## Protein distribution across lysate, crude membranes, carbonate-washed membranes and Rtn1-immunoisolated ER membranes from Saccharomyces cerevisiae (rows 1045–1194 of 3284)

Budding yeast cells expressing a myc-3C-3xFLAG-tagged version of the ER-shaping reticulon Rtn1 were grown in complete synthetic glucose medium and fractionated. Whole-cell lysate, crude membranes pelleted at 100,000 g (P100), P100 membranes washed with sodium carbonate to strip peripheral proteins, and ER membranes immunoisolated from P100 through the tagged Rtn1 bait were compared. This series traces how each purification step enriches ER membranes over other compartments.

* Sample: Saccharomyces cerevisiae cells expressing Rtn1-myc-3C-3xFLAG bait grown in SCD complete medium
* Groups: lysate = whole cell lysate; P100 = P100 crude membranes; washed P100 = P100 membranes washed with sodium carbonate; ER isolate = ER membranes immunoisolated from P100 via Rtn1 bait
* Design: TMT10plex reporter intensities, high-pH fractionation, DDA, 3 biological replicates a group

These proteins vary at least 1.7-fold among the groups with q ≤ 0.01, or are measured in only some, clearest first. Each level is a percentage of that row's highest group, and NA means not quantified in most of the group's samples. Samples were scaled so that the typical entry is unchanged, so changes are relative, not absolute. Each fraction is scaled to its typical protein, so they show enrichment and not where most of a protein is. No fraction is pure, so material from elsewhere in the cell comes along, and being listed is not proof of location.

* FACT complex subunit SPT16 (SPT16); lysate = 100, P100 = 72, washed P100 = 14, ER isolate = 21
* Probable ATP-dependent kinase TDA10 (TDA10); lysate = 100, P100 = 16, washed P100 = 11, ER isolate = 19
* Vacuolar lysine transporter YPQ1 (YPQ1); lysate = 19, P100 = 43, washed P100 = 100, ER isolate = 43
* Oxalate--CoA ligase (PCS60); lysate = 40, P100 = 100, washed P100 = 13, ER isolate = 38
* Phosphoribosylglycinamide formyltransferase (ADE8); lysate = 100, P100 = 16, washed P100 = 10, ER isolate = 10
* Ras-like protein 1 (RAS1); lysate = 19, P100 = 30, washed P100 = 56, ER isolate = 100
* DNA-directed RNA polymerases I, II, and III subunit RPABC1 (RPB5); lysate = 100, P100 = 69, washed P100 = 15, ER isolate = 49
* Polyamine transporter TPO5 (TPO5); lysate = 15, P100 = 38, washed P100 = 76, ER isolate = 100
* Branched-chain-amino-acid aminotransferase, mitochondrial (BAT1); lysate = 100, P100 = 24, washed P100 = 16, ER isolate = 13
* Sterol esterase 2 (YEH2); lysate = 18, P100 = 46, washed P100 = 100, ER isolate = 85
* Carbamoyl phosphate synthase arginine-specific large chain (CPA2); lysate = 100, P100 = 15, washed P100 = 17, ER isolate = 12
* ATP-dependent RNA helicase HAS1 (HAS1); lysate = 33, P100 = 60, washed P100 = 16, ER isolate = 100
* Putative protease AXL1 (AXL1); lysate = 17, P100 = 34, washed P100 = 68, ER isolate = 100
* Mitofissin (ATG44); lysate = 13, P100 = 19, washed P100 = 35, ER isolate = 100
* Glucose N-acetyltransferase 1 (GNT1); lysate = 19, P100 = 46, washed P100 = 100, ER isolate = 76
* Pheromone alpha factor receptor (STE2); lysate = 18, P100 = 42, washed P100 = 100, ER isolate = 79
* Ubiquitin carboxyl-terminal hydrolase RPN11 (RPN11); lysate = 100, P100 = 55, washed P100 = 10, ER isolate = 22
* Large ribosomal subunit protein uL6B (RPL9B); lysate = 42, P100 = 100, washed P100 = 23, ER isolate = 16
* AP-1-like transcription factor YAP1 (YAP1); lysate = 100, P100 = 36, washed P100 = 11, ER isolate = 14
* Large ribosomal subunit protein bL12m (MNP1); lysate = 63, P100 = 61, washed P100 = 100, ER isolate = 10
* Uncharacterized protein YER079W (YER079W); lysate = 84, P100 = 100, washed P100 = 17, ER isolate = 53
* Vacuolar amino acid transporter 1 (AVT1); lysate = 18, P100 = 44, washed P100 = 95, ER isolate = 100
* Alpha N-terminal protein methyltransferase 1 (TAE1); lysate = 100, P100 = 34, washed P100 = 11, ER isolate = 9
* Maintenance of telomere capping protein 2 (MTC2); lysate = 17, P100 = 25, washed P100 = 21, ER isolate = 100
* tRNA acetyltransferase TAN1 (TAN1); lysate = 66, P100 = 18, washed P100 = 25, ER isolate = 100
* Inosine-5'-monophosphate dehydrogenase 2 (IMD2); lysate = 100, P100 = 32, washed P100 = 11, ER isolate = 7
* Carboxypeptidase Y (PRC1); lysate = 65, P100 = 36, washed P100 = 17, ER isolate = 100
* ATP-dependent RNA helicase DOB1 (MTR4); lysate = 65, P100 = 100, washed P100 = 32, ER isolate = 14
* Ceramide-binding protein SVF1 (SVF1); lysate = 100, P100 = 18, washed P100 = 7, ER isolate = 19
* V-type proton ATPase subunit a, vacuolar isoform (VPH1); lysate = 17, P100 = 45, washed P100 = 100, ER isolate = 48
* Peroxisomal membrane protein PEX27 (PEX27); lysate = 16, P100 = 37, washed P100 = 85, ER isolate = 100
* Nicotinate phosphoribosyltransferase (NPT1); lysate = 100, P100 = 19, washed P100 = 17, ER isolate = 17
* Dipeptidyl aminopeptidase A (STE13); lysate = 20, P100 = 48, washed P100 = 100, ER isolate = 82
* GMP synthase [glutamine-hydrolyzing] (GUA1); lysate = 100, P100 = 56, washed P100 = 25, ER isolate = 9
* High osmolarity signaling protein SHO1 (SHO1); lysate = 13, P100 = 29, washed P100 = 66, ER isolate = 100
* Ornithine aminotransferase (CAR2); lysate = 100, P100 = 50, washed P100 = 23, ER isolate = 19
* Endopolyphosphatase (PPN1); lysate = 20, P100 = 30, washed P100 = 28, ER isolate = 100
* Nucleolar protein 58 (NOP58); lysate = 18, P100 = 29, washed P100 = 22, ER isolate = 100
* Cell wall mannoprotein HSP150 (HSP150); lysate = 100, P100 = 20, washed P100 = 16, ER isolate = 8
* Non-selective voltage-gated ion channel 2 (POR2); lysate = 18, P100 = 19, washed P100 = 43, ER isolate = 100
* Protein SSO1 (SSO1); lysate = 17, P100 = 38, washed P100 = 100, ER isolate = 100
* Fatty acid synthase subunit beta (FAS1); lysate = 100, P100 = 88, washed P100 = 42, ER isolate = 19
* Chitin biosynthesis protein CHS5 (CHS5); lysate = 63, P100 = 100, washed P100 = 32, ER isolate = 15
* Small ribosomal subunit protein eS19A (RPS19A); lysate = 63, P100 = 100, washed P100 = 8, ER isolate = 28
* Nitrosoguanidine resistance protein SNG1 (SNG1); lysate = 18, P100 = 36, washed P100 = 90, ER isolate = 100
* t-SNARE VTI1 (VTI1); lysate = 15, P100 = 44, washed P100 = 100, ER isolate = 50
* Transcription initiation factor IIF subunit alpha (TFG1); lysate = 100, P100 = 68, washed P100 = 15, ER isolate = 53
* Protein transport protein SFT2 (SFT2); lysate = 16, P100 = 45, washed P100 = 100, ER isolate = 68
* Proteasome subunit beta type-5 (PRE2); lysate = 100, P100 = 42, washed P100 = 27, ER isolate = 13
* Protein YIP5 (YIP5); lysate = 18, P100 = 52, washed P100 = 100, ER isolate = 46
* Ribokinase (RBK1); lysate = 100, P100 = 20, washed P100 = 16, ER isolate = 31
* Maintenance of telomere capping protein 1 (MTC1); lysate = 100, P100 = 43, washed P100 = 31, ER isolate = 15
* Purine-cytosine permease FCY2 (FCY2); lysate = 13, P100 = 36, washed P100 = 75, ER isolate = 100
* Cell wall mannoprotein CIS3 (CIS3); lysate = 100, P100 = 15, washed P100 = 5, ER isolate = 2
* Pantoate--beta-alanine ligase (PAN6); lysate = 100, P100 = 31, washed P100 = 18, ER isolate = 52
* Ribosome assembly protein 4 (RSA4); lysate = 48, P100 = 100, washed P100 = 43, ER isolate = 19
* DNA polymerase alpha-binding protein (CTF4); lysate = 100, P100 = 27, washed P100 = 18, ER isolate = 13
* rRNA 2'-O-methyltransferase fibrillarin (NOP1); lysate = 25, P100 = 46, washed P100 = 20, ER isolate = 100
* N-terminal acetyltransferase B complex catalytic subunit NAT3 (NAT3); lysate = 39, P100 = 65, washed P100 = 100, ER isolate = 13
* Putative nitroreductase HBN1 (HBN1); lysate = 100, P100 = 10, washed P100 = 6, ER isolate = 15
* ULP1-interacting protein 3 (UIP3); lysate = 17, P100 = 41, washed P100 = 100, ER isolate = 83
* ATP-dependent RNA helicase DBP3 (DBP3); lysate = 21, P100 = 39, washed P100 = 36, ER isolate = 100
* Citrate synthase, mitochondrial (CIT1); lysate = 52, P100 = 100, washed P100 = 6, ER isolate = 28
* Protein EAR1 (EAR1); lysate = 19, P100 = 48, washed P100 = 100, ER isolate = 61
* Pre-rRNA-processing protein ESF1 (ESF1); lysate = 29, P100 = 38, washed P100 = 21, ER isolate = 100
* Cystine transporter (ERS1); lysate = 15, P100 = 42, washed P100 = 85, ER isolate = 100
* Uncharacterized protein YFR016C (YFR016C); lysate = 100, P100 = 33, washed P100 = 12, ER isolate = 7
* Mitochondrial Rho GTPase 1 (GEM1); lysate = 19, P100 = 29, washed P100 = 54, ER isolate = 100
* Mitochondrial import receptor subunit TOM70 (TOM70); lysate = 18, P100 = 28, washed P100 = 71, ER isolate = 100
* Aromatic amino acid aminotransferase 2 (ARO9); lysate = 100, P100 = 20, washed P100 = 20, ER isolate = 14
* Probable aminopeptidase YDR415C (YDR415C); lysate = 19, P100 = 21, washed P100 = 42, ER isolate = 100
* Small ribosomal subunit protein eS28B (RPS28B); lysate = 61, P100 = 100, washed P100 = 13, ER isolate = 20
* Ubiquitin-ribosomal protein eL40A fusion protein (RPL40A); lysate = 37, P100 = 100, washed P100 = 16, ER isolate = 25
* Methylthioribose-1-phosphate isomerase (MRI1); lysate = 100, P100 = 14, washed P100 = 9, ER isolate = 5
* Vacuolar v-SNARE NYV1 (NYV1); lysate = 15, P100 = 40, washed P100 = 100, ER isolate = 65
* Protein YAE1 (YAE1); lysate = 100, P100 = 46, washed P100 = 8, ER isolate = NA
* FAD-linked sulfhydryl oxidase ERV2 (ERV2); lysate = 19, P100 = 45, washed P100 = 100, ER isolate = 75
* Protein SSO2 (SSO2); lysate = 19, P100 = 34, washed P100 = 89, ER isolate = 100
* Bypass of stop codon protein 6 (BSC6); lysate = 18, P100 = 47, washed P100 = 100, ER isolate = 81
* Oxysterol-binding protein homolog 1 (SWH1); lysate = 20, P100 = 21, washed P100 = 26, ER isolate = 100
* Putative sulfate transporter YPR003C (YPR003C); lysate = 15, P100 = 31, washed P100 = 67, ER isolate = 100
* Membrane protein PTM1 (PTM1); lysate = 17, P100 = 48, washed P100 = 100, ER isolate = 47
* Prefoldin subunit 2 (GIM4); lysate = 100, P100 = 30, washed P100 = 17, ER isolate = 9
* Protein HUA2 (HUA2); lysate = 15, P100 = 41, washed P100 = 83, ER isolate = 100
* Aconitate hydratase, mitochondrial (ACO1); lysate = 100, P100 = 29, washed P100 = 20, ER isolate = 13
* Vacuolar protein 8 (VAC8); lysate = 20, P100 = 44, washed P100 = 100, ER isolate = 61
* Oxygen-dependent coproporphyrinogen-III oxidase (HEM13); lysate = 100, P100 = 26, washed P100 = 19, ER isolate = 16
* Myo-inositol transporter 1 (ITR1); lysate = 20, P100 = 40, washed P100 = 93, ER isolate = 100
* F-actin-capping protein subunit alpha (CAP1); lysate = 100, P100 = 21, washed P100 = 15, ER isolate = 5
* 26S proteasome regulatory subunit RPN2 (RPN2); lysate = 100, P100 = 71, washed P100 = 20, ER isolate = 46
* 26S proteasome regulatory subunit RPN1 (RPN1); lysate = 100, P100 = 42, washed P100 = 21, ER isolate = 39
* F-actin-capping protein subunit beta (CAP2); lysate = 100, P100 = 20, washed P100 = 12, ER isolate = 19
* Polyphosphatase (PPX1); lysate = 100, P100 = 31, washed P100 = 10, ER isolate = 11
* Peptidyl-prolyl cis-trans isomerase CYP7 (CPR7); lysate = 100, P100 = 21, washed P100 = 15, ER isolate = 13
* Serine/threonine-protein kinase SKY1 (SKY1); lysate = 21, P100 = 28, washed P100 = 37, ER isolate = 100
* Suppressor of kinetochore protein 1 (SKP1); lysate = 100, P100 = 61, washed P100 = 14, ER isolate = 27
* Large ribosomal subunit protein bL9m (MRPL50); lysate = 64, P100 = 100, washed P100 = 17, ER isolate = 38
* Vacuolar protein-sorting-associated protein 46 (DID2); lysate = 65, P100 = 100, washed P100 = 14, ER isolate = 14
* Small ribosomal subunit protein mS47 (EHD3); lysate = 100, P100 = 94, washed P100 = 50, ER isolate = 16
* Small ribosomal subunit protein RACK1 (ASC1); lysate = 61, P100 = 100, washed P100 = 9, ER isolate = 32
* Protein transport protein BOS1 (BOS1); lysate = 15, P100 = 44, washed P100 = 100, ER isolate = 39
* Protein SCD6 (SCD6); lysate = 100, P100 = 82, washed P100 = 13, ER isolate = 10
* ATP-dependent molecular chaperone HSC82 (HSC82); lysate = 100, P100 = 22, washed P100 = 29, ER isolate = 26
* Ubiquitin carboxyl-terminal hydrolase 16 (UBP16); lysate = 16, P100 = 27, washed P100 = 66, ER isolate = 100
* Uridylate kinase (URA6); lysate = 100, P100 = 19, washed P100 = 16, ER isolate = 6
* Small ribosomal subunit protein eS8A (RPS8A); lysate = 32, P100 = 55, washed P100 = 100, ER isolate = 14
* Elongation factor 1-beta (EFB1); lysate = 100, P100 = 22, washed P100 = 10, ER isolate = 17
* Methionine--tRNA ligase, cytoplasmic (MES1); lysate = 100, P100 = 28, washed P100 = 23, ER isolate = 15
* Transcription elongation factor SPT5 (SPT5); lysate = 75, P100 = 100, washed P100 = 33, ER isolate = 17
* Uncharacterized membrane protein YDL180W (YDL180W); lysate = 18, P100 = 39, washed P100 = 100, ER isolate = 52
* Polyamine transporter 2 (TPO2); lysate = 13, P100 = 31, washed P100 = 64, ER isolate = 100
* Transcription initiation factor IIE subunit beta (TFA2); lysate = 84, P100 = 100, washed P100 = 10, ER isolate = 17
* Antiviral helicase SKI2 (SKI2); lysate = 64, P100 = 100, washed P100 = 45, ER isolate = 20
* 1,4-alpha-glucan-branching enzyme (GLC3); lysate = 100, P100 = 17, washed P100 = 13, ER isolate = 12
* Uncharacterized SVF1-like protein YLR225C (YLR225C); lysate = 38, P100 = 100, washed P100 = 15, ER isolate = 25
* Small ribosomal subunit protein eS12 (RPS12); lysate = 72, P100 = 100, washed P100 = 9, ER isolate = 32
* Altered inheritance of mitochondria protein 44 (AIM44); lysate = 22, P100 = 24, washed P100 = 46, ER isolate = 100
* Cytochrome c1, heme protein, mitochondrial (CYT1); lysate = 18, P100 = 25, washed P100 = 54, ER isolate = 100
* Glucan 1,3-beta-glucosidase (BGL2); lysate = 100, P100 = 20, washed P100 = 34, ER isolate = 82
* Nicotinamide riboside transporter 1 (NRT1); lysate = 21, P100 = 49, washed P100 = 98, ER isolate = 100
* Uncharacterized protein YER152C (YER152C); lysate = 100, P100 = 21, washed P100 = 20, ER isolate = 12
* UPF0659 protein YMR090W (YMR090W); lysate = 100, P100 = 18, washed P100 = 13, ER isolate = 19
* NifU-like protein, mitochondrial (NFU1); lysate = 100, P100 = 17, washed P100 = 15, ER isolate = 8
* DNA-directed RNA polymerase III subunit RPC8 (RPC25); lysate = 100, P100 = 67, washed P100 = 32, ER isolate = 10
* Small ribosomal subunit protein mS41 (FYV4); lysate = 63, P100 = 100, washed P100 = 14, ER isolate = 12
* Glycogen phosphorylase (GPH1); lysate = 100, P100 = 18, washed P100 = 15, ER isolate = 9
* Peroxisomal membrane protein PEX17 (PEX17); lysate = 20, P100 = 43, washed P100 = 100, ER isolate = 79
* Uncharacterized protein YPR148C (YPR148C); lysate = 100, P100 = 42, washed P100 = 17, ER isolate = 15
* Glyoxylate reductase 1 (GOR1); lysate = 100, P100 = 42, washed P100 = 5, ER isolate = 22
* 60S ribosome subunit biogenesis protein NIP7 (NIP7); lysate = 46, P100 = 88, washed P100 = 19, ER isolate = 100
* Mitochondrial dicarboxylate transporter (DIC1); lysate = 21, P100 = 36, washed P100 = 83, ER isolate = 100
* Glycerol 2-dehydrogenase (NADP(+)) (GCY1); lysate = 100, P100 = 32, washed P100 = 13, ER isolate = 13
* Nuclear polyadenylated RNA-binding protein 4 (HRP1); lysate = 86, P100 = 100, washed P100 = 11, ER isolate = 12
* Protein ERD1 (ERD1); lysate = 16, P100 = 48, washed P100 = 100, ER isolate = 61
* Farnesyl pyrophosphate synthase (ERG20); lysate = 100, P100 = 13, washed P100 = 14, ER isolate = 11
* Monoacylglycerol lipase (MGL2); lysate = 16, P100 = 32, washed P100 = 62, ER isolate = 100
* H/ACA ribonucleoprotein complex subunit GAR1 (GAR1); lysate = 19, P100 = 40, washed P100 = 55, ER isolate = 100
* Protein ASI2 (ASI2); lysate = 21, P100 = 29, washed P100 = 71, ER isolate = 100
* Protein phosphatase 2C homolog 3 (PTC3); lysate = 100, P100 = 17, washed P100 = 13, ER isolate = 12
* Replication factor A protein 1 (RFA1); lysate = 100, P100 = 42, washed P100 = 21, ER isolate = 18
* Ammonia transport outward protein 3 (ATO3); lysate = 17, P100 = 39, washed P100 = 100, ER isolate = 79
* Eukaryotic translation initiation factor 2 subunit beta (SUI3); lysate = 67, P100 = 100, washed P100 = 23, ER isolate = 67
* Altered inheritance of mitochondria protein 19, mitochondrial (AIM19); lysate = 16, P100 = 30, washed P100 = 71, ER isolate = 100
* Heat shock protein 104 (HSP104); lysate = 100, P100 = 32, washed P100 = 22, ER isolate = 19
* Cell division control protein KAR1 (KAR1); lysate = 18, P100 = 25, washed P100 = 64, ER isolate = 100
* GRIP domain-containing protein RUD3 (RUD3); lysate = 78, P100 = 100, washed P100 = 12, ER isolate = 40
* D-3-phosphoglycerate dehydrogenase 2 (SER33); lysate = 100, P100 = 23, washed P100 = 29, ER isolate = 17
* Polyamine N-acetyltransferase 1 (PAA1); lysate = 100, P100 = 24, washed P100 = 18, ER isolate = 13
* 25S rRNA (cytosine(2870)-C(5))-methyltransferase (NOP2); lysate = 44, P100 = 91, washed P100 = 15, ER isolate = 100
* Protein SLF1 (SLF1); lysate = 54, P100 = 100, washed P100 = 45, ER isolate = 22